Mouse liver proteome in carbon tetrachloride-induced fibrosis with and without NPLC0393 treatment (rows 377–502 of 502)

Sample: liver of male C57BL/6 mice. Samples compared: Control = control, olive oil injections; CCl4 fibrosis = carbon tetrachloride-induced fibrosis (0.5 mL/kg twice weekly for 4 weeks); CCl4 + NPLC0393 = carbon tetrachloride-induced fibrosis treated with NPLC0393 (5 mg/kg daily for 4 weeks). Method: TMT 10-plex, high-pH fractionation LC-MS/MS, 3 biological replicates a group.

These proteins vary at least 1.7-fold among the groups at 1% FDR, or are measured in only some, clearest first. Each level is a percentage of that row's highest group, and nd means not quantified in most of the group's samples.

{"Gene": "B4galt5", "Protein name": "Beta-1,4-galactosyltransferase 5", "Control": 53, "CCl4 fibrosis": 100, "CCl4 + NPLC0393": 74}
{"Gene": "Gstm3", "Protein name": "Glutathione S-transferase Mu 3", "Control": 52, "CCl4 fibrosis": 83, "CCl4 + NPLC0393": 100}
{"Gene": "Ndrg2", "Protein name": "Protein NDRG2", "Control": 79, "CCl4 fibrosis": 50, "CCl4 + NPLC0393": 100}
{"Gene": "Hmox1", "Protein name": "Heme oxygenase 1", "Control": 52, "CCl4 fibrosis": 100, "CCl4 + NPLC0393": 54}
{"Gene": "Itgb2", "Protein name": "Integrin beta-2", "Control": 54, "CCl4 fibrosis": 100, "CCl4 + NPLC0393": 64}
{"Gene": "Cyth4", "Protein name": "Cytohesin-4", "Control": 55, "CCl4 fibrosis": 100, "CCl4 + NPLC0393": 73}
{"Gene": "Far1", "Protein name": "Fatty acyl-CoA reductase 1", "Control": 53, "CCl4 fibrosis": 100, "CCl4 + NPLC0393": 65}
{"Gene": "Nipsnap3b", "Protein name": "Protein NipSnap homolog 3B", "Control": 87, "CCl4 fibrosis": 54, "CCl4 + NPLC0393": 100}
{"Gene": "Mgst1", "Protein name": "Microsomal glutathione S-transferase 1", "Control": 100, "CCl4 fibrosis": 92, "CCl4 + NPLC0393": 44}
{"Gene": "Hgd", "Protein name": "Homogentisate 1,2-dioxygenase", "Control": 91, "CCl4 fibrosis": 56, "CCl4 + NPLC0393": 100}
{"Gene": "Dcxr", "Protein name": "L-xylulose reductase", "Control": 100, "CCl4 fibrosis": 57, "CCl4 + NPLC0393": 74}
{"Gene": "Gstk1", "Protein name": "Glutathione S-transferase kappa 1", "Control": 78, "CCl4 fibrosis": 50, "CCl4 + NPLC0393": 100}
{"Gene": "Phb1", "Protein name": "Prohibitin 1", "Control": 80, "CCl4 fibrosis": 57, "CCl4 + NPLC0393": 100}
{"Gene": "Wipf1", "Protein name": "WAS/WASL-interacting protein family member 1", "Control": 55, "CCl4 fibrosis": 100, "CCl4 + NPLC0393": 68}
{"Gene": "Col5a1", "Protein name": "Collagen alpha-1(V) chain", "Control": 50, "CCl4 fibrosis": 100, "CCl4 + NPLC0393": 82}
{"Gene": "Tgm2", "Protein name": "Protein-glutamine gamma-glutamyltransferase 2", "Control": 56, "CCl4 fibrosis": 100, "CCl4 + NPLC0393": 74}
{"Gene": "Ugt3a2", "Protein name": "UDP-glucuronosyltransferase 3A2", "Control": 93, "CCl4 fibrosis": 52, "CCl4 + NPLC0393": 100}
{"Gene": "Ctss", "Protein name": "Cathepsin S", "Control": 54, "CCl4 fibrosis": 100, "CCl4 + NPLC0393": 69}
{"Gene": "Tagln", "Protein name": "Transgelin", "Control": 46, "CCl4 fibrosis": 100, "CCl4 + NPLC0393": 57}
{"Gene": "Ambp", "Protein name": "Protein AMBP", "Control": 56, "CCl4 fibrosis": 100, "CCl4 + NPLC0393": 49}
{"Gene": "Slc25a45", "Protein name": "Solute carrier family 25 member 45", "Control": 99, "CCl4 fibrosis": 54, "CCl4 + NPLC0393": 100}
{"Gene": "Lyplal1", "Protein name": "Lysophospholipase-like protein 1", "Control": 71, "CCl4 fibrosis": 49, "CCl4 + NPLC0393": 100}
{"Gene": "Slc6a12", "Protein name": "Sodium- and chloride-dependent betaine transporter", "Control": 94, "CCl4 fibrosis": 57, "CCl4 + NPLC0393": 100}
{"Gene": "Stk38l", "Protein name": "Serine/threonine-protein kinase 38-like", "Control": 70, "CCl4 fibrosis": 53, "CCl4 + NPLC0393": 100}
{"Gene": "Gng2", "Protein name": "Guanine nucleotide-binding protein G(I)/G(S)/G(O) subunit gamma-2", "Control": 56, "CCl4 fibrosis": 100, "CCl4 + NPLC0393": 68}
{"Gene": "Dock2", "Protein name": "Dedicator of cytokinesis protein 2", "Control": 56, "CCl4 fibrosis": 100, "CCl4 + NPLC0393": 82}
{"Gene": "Lactb", "Protein name": "Serine beta-lactamase-like protein LACTB, mitochondrial", "Control": 100, "CCl4 fibrosis": 56, "CCl4 + NPLC0393": 98}
{"Gene": "Ifi204", "Protein name": "Interferon-activable protein 204", "Control": 57, "CCl4 fibrosis": 100, "CCl4 + NPLC0393": 71}
{"Gene": "Mki67", "Protein name": "Proliferation marker protein Ki-67", "Control": 59, "CCl4 fibrosis": 100, "CCl4 + NPLC0393": 53}
{"Gene": "Atp5pd", "Protein name": "ATP synthase peripheral stalk subunit d, mitochondrial", "Control": 76, "CCl4 fibrosis": 49, "CCl4 + NPLC0393": 100}
{"Gene": "Nqo2", "Protein name": "Ribosyldihydronicotinamide dehydrogenase [quinone]", "Control": 88, "CCl4 fibrosis": 57, "CCl4 + NPLC0393": 100}
{"Gene": "Atp5mf", "Protein name": "ATP synthase F(0) complex subunit f, mitochondrial", "Control": 79, "CCl4 fibrosis": 55, "CCl4 + NPLC0393": 100}
{"Gene": "Mical1", "Protein name": "[F-actin]-monooxygenase MICAL1", "Control": 52, "CCl4 fibrosis": 100, "CCl4 + NPLC0393": 83}
{"Gene": "Ahsg", "Protein name": "Alpha-2-HS-glycoprotein", "Control": 49, "CCl4 fibrosis": 100, "CCl4 + NPLC0393": 76}
{"Gene": "Clec12a", "Protein name": "C-type lectin domain family 12 member A", "Control": 53, "CCl4 fibrosis": 100, "CCl4 + NPLC0393": 63}
{"Gene": "Slc25a23", "Protein name": "Mitochondrial adenyl nucleotide antiporter SLC25A23", "Control": 90, "CCl4 fibrosis": 57, "CCl4 + NPLC0393": 100}
{"Gene": "Arpc1a", "Protein name": "Actin-related protein 2/3 complex subunit 1A", "Control": 100, "CCl4 fibrosis": 57, "CCl4 + NPLC0393": 64}
{"Gene": "Ddc", "Protein name": "Aromatic-L-amino-acid decarboxylase", "Control": 100, "CCl4 fibrosis": 57, "CCl4 + NPLC0393": 76}
{"Gene": "Postn", "Protein name": "Periostin", "Control": 48, "CCl4 fibrosis": 100, "CCl4 + NPLC0393": 68}
{"Gene": "Isoc2b", "Protein name": "Isochorismatase domain-containing protein 2B", "Control": 75, "CCl4 fibrosis": 51, "CCl4 + NPLC0393": 100}
{"Gene": "Atp5mg", "Protein name": "ATP synthase F(0) complex subunit g, mitochondrial", "Control": 85, "CCl4 fibrosis": 57, "CCl4 + NPLC0393": 100}
{"Gene": "Pygl", "Protein name": "Glycogen phosphorylase, liver form", "Control": 100, "CCl4 fibrosis": 55, "CCl4 + NPLC0393": 88}
{"Gene": "Acnat1", "Protein name": "Acyl-coenzyme A amino acid N-acyltransferase 1", "Control": 54, "CCl4 fibrosis": 100, "CCl4 + NPLC0393": 59}
{"Gene": "Glrx5", "Protein name": "Glutaredoxin-related protein 5, mitochondrial", "Control": 77, "CCl4 fibrosis": 54, "CCl4 + NPLC0393": 100}
{"Gene": "Tpst1", "Protein name": "Protein-tyrosine sulfotransferase 1", "Control": 70, "CCl4 fibrosis": 55, "CCl4 + NPLC0393": 100}
{"Gene": "Haao", "Protein name": "3-hydroxyanthranilate 3,4-dioxygenase", "Control": 100, "CCl4 fibrosis": 57, "CCl4 + NPLC0393": 81}
{"Gene": "Rpa3", "Protein name": "Replication protein A 14 kDa subunit", "Control": 57, "CCl4 fibrosis": 91, "CCl4 + NPLC0393": 100}
{"Gene": "Hsbp1", "Protein name": "Heat shock factor-binding protein 1", "Control": 48, "CCl4 fibrosis": 51, "CCl4 + NPLC0393": 100}
{"Gene": "Plcd1", "Protein name": "1-phosphatidylinositol 4,5-bisphosphate phosphodiesterase delta-1", "Control": 53, "CCl4 fibrosis": 65, "CCl4 + NPLC0393": 100}
{"Gene": "Pygb", "Protein name": "Glycogen phosphorylase, brain form", "Control": 54, "CCl4 fibrosis": 97, "CCl4 + NPLC0393": 100}
{"Gene": "Dpp7", "Protein name": "Dipeptidyl peptidase 2", "Control": 78, "CCl4 fibrosis": 55, "CCl4 + NPLC0393": 100}
{"Gene": "Flvcr2", "Protein name": "Choline/ethanolamine transporter FLVCR2", "Control": 55, "CCl4 fibrosis": 100, "CCl4 + NPLC0393": 77}
{"Gene": "Zwint", "Protein name": "Outer kinetochore KNL1 complex subunit ZWINT", "Control": 48, "CCl4 fibrosis": 100, "CCl4 + NPLC0393": 50}
{"Gene": "Dyrk2", "Protein name": "Dual specificity tyrosine-phosphorylation-regulated kinase 2", "Control": 79, "CCl4 fibrosis": 56, "CCl4 + NPLC0393": 100}
{"Gene": "Rad17", "Protein name": "Cell cycle checkpoint protein RAD17", "Control": 94, "CCl4 fibrosis": 57, "CCl4 + NPLC0393": 100}
{"Gene": "Filip1l", "Protein name": "Filamin A-interacting protein 1-like", "Control": 55, "CCl4 fibrosis": 100, "CCl4 + NPLC0393": 59}
{"Gene": "Rnf121", "Protein name": "E3 ubiquitin ligase Rnf121", "Control": 81, "CCl4 fibrosis": 100, "CCl4 + NPLC0393": 51}
{"Gene": "Anxa3", "Protein name": "Annexin A3", "Control": 57, "CCl4 fibrosis": 100, "CCl4 + NPLC0393": 63}
{"Gene": "Nat8f5", "Protein name": "Probable N-acetyltransferase family 8 member 5", "Control": 100, "CCl4 fibrosis": 50, "CCl4 + NPLC0393": 83}
{"Gene": "Ces1f", "Protein name": "Carboxylesterase 1F", "Control": 100, "CCl4 fibrosis": 56, "CCl4 + NPLC0393": 98}
{"Gene": "Tax1bp3", "Protein name": "Tax1-binding protein 3", "Control": 53, "CCl4 fibrosis": 100, "CCl4 + NPLC0393": 71}
{"Gene": "Glrx", "Protein name": "Glutaredoxin-1", "Control": 63, "CCl4 fibrosis": 48, "CCl4 + NPLC0393": 100}
{"Gene": "Ctbp2", "Protein name": "C-terminal-binding protein 2", "Control": 54, "CCl4 fibrosis": 100, "CCl4 + NPLC0393": 58}
{"Gene": "Mrpl15", "Protein name": "Large ribosomal subunit protein uL15m", "Control": 77, "CCl4 fibrosis": 56, "CCl4 + NPLC0393": 100}
{"Gene": "Ndrg3", "Protein name": "Protein NDRG3", "Control": 63, "CCl4 fibrosis": 52, "CCl4 + NPLC0393": 100}
{"Gene": "Hgf", "Protein name": "Hepatocyte growth factor", "Control": 59, "CCl4 fibrosis": 100, "CCl4 + NPLC0393": 56}
{"Gene": "Ccdc88b", "Protein name": "Coiled-coil domain-containing protein 88B", "Control": 51, "CCl4 fibrosis": 100, "CCl4 + NPLC0393": 70}
{"Gene": "Arfgap3", "Protein name": "ADP-ribosylation factor GTPase-activating protein 3", "Control": 69, "CCl4 fibrosis": 100, "CCl4 + NPLC0393": 56}
{"Gene": "Txndc15", "Protein name": "Thioredoxin domain-containing protein 15", "Control": 88, "CCl4 fibrosis": 55, "CCl4 + NPLC0393": 100}
{"Gene": "Fcer1g", "Protein name": "High affinity immunoglobulin epsilon receptor subunit gamma", "Control": 63, "CCl4 fibrosis": 100, "CCl4 + NPLC0393": 56}
{"Gene": "Aldh1b1", "Protein name": "Aldehyde dehydrogenase X, mitochondrial", "Control": 56, "CCl4 fibrosis": 100, "CCl4 + NPLC0393": 79}
{"Gene": "Ppl", "Protein name": "Periplakin", "Control": 57, "CCl4 fibrosis": 100, "CCl4 + NPLC0393": 67}
{"Gene": "Cd68", "Protein name": "Macrosialin", "Control": 57, "CCl4 fibrosis": 100, "CCl4 + NPLC0393": 72}
{"Gene": "F2r", "Protein name": "Proteinase-activated receptor 1", "Control": 74, "CCl4 fibrosis": 100, "CCl4 + NPLC0393": 54}
{"Gene": "Tmed3", "Protein name": "Transmembrane emp24 domain-containing protein 3", "Control": 60, "CCl4 fibrosis": 100, "CCl4 + NPLC0393": 54}
{"Gene": "Slc22a23", "Protein name": "Solute carrier family 22 member 23", "Control": 62, "CCl4 fibrosis": 49, "CCl4 + NPLC0393": 100}
{"Gene": "Lrsam1", "Protein name": "E3 ubiquitin-protein ligase LRSAM1", "Control": 68, "CCl4 fibrosis": 56, "CCl4 + NPLC0393": 100}
{"Gene": "Pmm1", "Protein name": "Phosphomannomutase 1", "Control": 58, "CCl4 fibrosis": 100, "CCl4 + NPLC0393": 54}
{"Gene": "Haus7", "Protein name": "HAUS augmin-like complex subunit 7", "Control": 62, "CCl4 fibrosis": 100, "CCl4 + NPLC0393": 51}
{"Gene": "Dnajc5", "Protein name": "DnaJ homolog subfamily C member 5", "Control": 78, "CCl4 fibrosis": 100, "CCl4 + NPLC0393": 57}
{"Gene": "Setdb1", "Protein name": "Histone-lysine N-methyltransferase SETDB1", "Control": 53, "CCl4 fibrosis": 100, "CCl4 + NPLC0393": 64}
{"Gene": "Nenf", "Protein name": "Neudesin", "Control": 57, "CCl4 fibrosis": 100, "CCl4 + NPLC0393": 59}
{"Gene": "Ptgis", "Protein name": "Prostacyclin synthase", "Control": 52, "CCl4 fibrosis": 100, "CCl4 + NPLC0393": 74}
{"Gene": "Bgn", "Protein name": "Biglycan", "Control": 52, "CCl4 fibrosis": 100, "CCl4 + NPLC0393": 72}
{"Gene": "Kcnn2", "Protein name": "Small conductance calcium-activated potassium channel protein 2", "Control": 72, "CCl4 fibrosis": 57, "CCl4 + NPLC0393": 100}
{"Gene": "Tmem176a", "Protein name": "Transmembrane protein 176A", "Control": 58, "CCl4 fibrosis": 100, "CCl4 + NPLC0393": 55}
{"Gene": "Habp2", "Protein name": "Factor VII-activating protease", "Control": 63, "CCl4 fibrosis": 100, "CCl4 + NPLC0393": 53}
{"Gene": "Pth1r", "Protein name": "Parathyroid hormone/parathyroid hormone-related peptide receptor", "Control": 100, "CCl4 fibrosis": 56, "CCl4 + NPLC0393": 79}
{"Gene": "Tk1", "Protein name": "Thymidine kinase, cytosolic", "Control": 54, "CCl4 fibrosis": 100, "CCl4 + NPLC0393": 64}
{"Gene": "Necab1", "Protein name": "N-terminal EF-hand calcium-binding protein 1", "Control": 100, "CCl4 fibrosis": 56, "CCl4 + NPLC0393": 88}
{"Gene": "Sult1a1", "Protein name": "Sulfotransferase 1A1", "Control": 77, "CCl4 fibrosis": 53, "CCl4 + NPLC0393": 100}
{"Gene": "Tmub2", "Protein name": "Transmembrane and ubiquitin-like domain-containing protein 2", "Control": 71, "CCl4 fibrosis": 100, "CCl4 + NPLC0393": 52}
{"Gene": "Tspo", "Protein name": "Translocator protein", "Control": 65, "CCl4 fibrosis": 53, "CCl4 + NPLC0393": 100}
{"Gene": "Abhd11", "Protein name": "sn-1-specific diacylglycerol lipase ABHD11", "Control": 88, "CCl4 fibrosis": 57, "CCl4 + NPLC0393": 100}
{"Gene": "Megf9", "Protein name": "Multiple epidermal growth factor-like domains protein 9", "Control": 62, "CCl4 fibrosis": 100, "CCl4 + NPLC0393": 54}
{"Gene": "Ptafr", "Protein name": "Platelet-activating factor receptor", "Control": 55, "CCl4 fibrosis": 100, "CCl4 + NPLC0393": 58}
{"Gene": "Gba2", "Protein name": "Non-lysosomal glucosylceramidase", "Control": 100, "CCl4 fibrosis": 56, "CCl4 + NPLC0393": 83}
{"Gene": "Aldh3a2", "Protein name": "Aldehyde dehydrogenase family 3 member A2", "Control": 100, "CCl4 fibrosis": 53, "CCl4 + NPLC0393": 68}
{"Gene": "Lbh", "Protein name": "Protein LBH", "Control": 57, "CCl4 fibrosis": 100, "CCl4 + NPLC0393": 63}
{"Gene": "Synpo", "Protein name": "Synaptopodin", "Control": 53, "CCl4 fibrosis": 100, "CCl4 + NPLC0393": 76}
{"Gene": "Pxmp4", "Protein name": "Peroxisomal membrane protein 4", "Control": 69, "CCl4 fibrosis": 54, "CCl4 + NPLC0393": 100}
{"Gene": "Pno1", "Protein name": "RNA-binding protein PNO1", "Control": 100, "CCl4 fibrosis": 61, "CCl4 + NPLC0393": 53}
{"Gene": "Znf513", "Protein name": "Zinc finger protein 513", "Control": 61, "CCl4 fibrosis": 100, "CCl4 + NPLC0393": 58}
{"Gene": "Kiaa0513", "Protein name": "Uncharacterized protein KIAA0513", "Control": 67, "CCl4 fibrosis": 100, "CCl4 + NPLC0393": 53}
{"Gene": "Rbbp7", "Protein name": "Histone-binding protein RBBP7", "Control": 58, "CCl4 fibrosis": 100, "CCl4 + NPLC0393": 57}
{"Gene": "Tppp", "Protein name": "Tubulin polymerization-promoting protein", "Control": 100, "CCl4 fibrosis": 57, "CCl4 + NPLC0393": 75}
{"Gene": "Smco4", "Protein name": "Single-pass membrane and coiled-coil domain-containing protein 4", "Control": 100, "CCl4 fibrosis": 70, "CCl4 + NPLC0393": 53}
{"Gene": "Fras1", "Protein name": "Extracellular matrix organizing protein FRAS1", "Control": 100, "CCl4 fibrosis": 57, "CCl4 + NPLC0393": 68}
{"Gene": "Ptprc", "Protein name": "Receptor-type tyrosine-protein phosphatase C", "Control": 57, "CCl4 fibrosis": 100, "CCl4 + NPLC0393": 73}
{"Gene": "Cd5l", "Protein name": "CD5 antigen-like", "Control": 52, "CCl4 fibrosis": 100, "CCl4 + NPLC0393": 58}
{"Gene": "Gpx3", "Protein name": "Glutathione peroxidase 3", "Control": 55, "CCl4 fibrosis": 100, "CCl4 + NPLC0393": 58}
{"Gene": "Ppip5k1", "Protein name": "Inositol hexakisphosphate and diphosphoinositol-pentakisphosphate kinase 1", "Control": 72, "CCl4 fibrosis": 54, "CCl4 + NPLC0393": 100}
{"Gene": "Ezr", "Protein name": "Ezrin", "Control": 52, "CCl4 fibrosis": 100, "CCl4 + NPLC0393": 70}
{"Gene": "Rac2", "Protein name": "Ras-related C3 botulinum toxin substrate 2", "Control": 55, "CCl4 fibrosis": 100, "CCl4 + NPLC0393": 66}
{"Gene": "Zbp1", "Protein name": "Z-DNA-binding protein 1", "Control": 54, "CCl4 fibrosis": 100, "CCl4 + NPLC0393": 66}
{"Gene": "Lipa", "Protein name": "Lysosomal acid lipase/cholesteryl ester hydrolase", "Control": 76, "CCl4 fibrosis": 57, "CCl4 + NPLC0393": 100}
{"Gene": "Bnip2", "Protein name": "BCL2/adenovirus E1B 19 kDa protein-interacting protein 2", "Control": 72, "CCl4 fibrosis": 100, "CCl4 + NPLC0393": 56}
{"Gene": "Cyba", "Protein name": "Cytochrome b-245 light chain", "Control": 56, "CCl4 fibrosis": 100, "CCl4 + NPLC0393": 65}
{"Gene": "Nradd", "Protein name": "Death domain-containing membrane protein NRADD", "Control": 57, "CCl4 fibrosis": 100, "CCl4 + NPLC0393": 69}
{"Gene": "Lbp", "Protein name": "Lipopolysaccharide-binding protein", "Control": 57, "CCl4 fibrosis": 100, "CCl4 + NPLC0393": 63}
{"Gene": "Erc2", "Protein name": "ERC protein 2", "Control": 63, "CCl4 fibrosis": 54, "CCl4 + NPLC0393": 100}
{"Gene": "Sec11c", "Protein name": "Signal peptidase complex catalytic subunit SEC11C", "Control": 67, "CCl4 fibrosis": 100, "CCl4 + NPLC0393": 55}
{"Gene": "Fgl1", "Protein name": "Fibrinogen-like protein 1", "Control": 55, "CCl4 fibrosis": 100, "CCl4 + NPLC0393": 56}
{"Gene": "Uck1", "Protein name": "Uridine-cytidine kinase 1", "Control": 80, "CCl4 fibrosis": 57, "CCl4 + NPLC0393": 100}
{"Gene": "Pcbp2", "Protein name": "Poly(rC)-binding protein 2", "Control": 66, "CCl4 fibrosis": 57, "CCl4 + NPLC0393": 100}
{"Gene": "Ugt2b17", "Protein name": "UDP-glucuronosyltransferase 2B17", "Control": 100, "CCl4 fibrosis": 58, "CCl4 + NPLC0393": 100}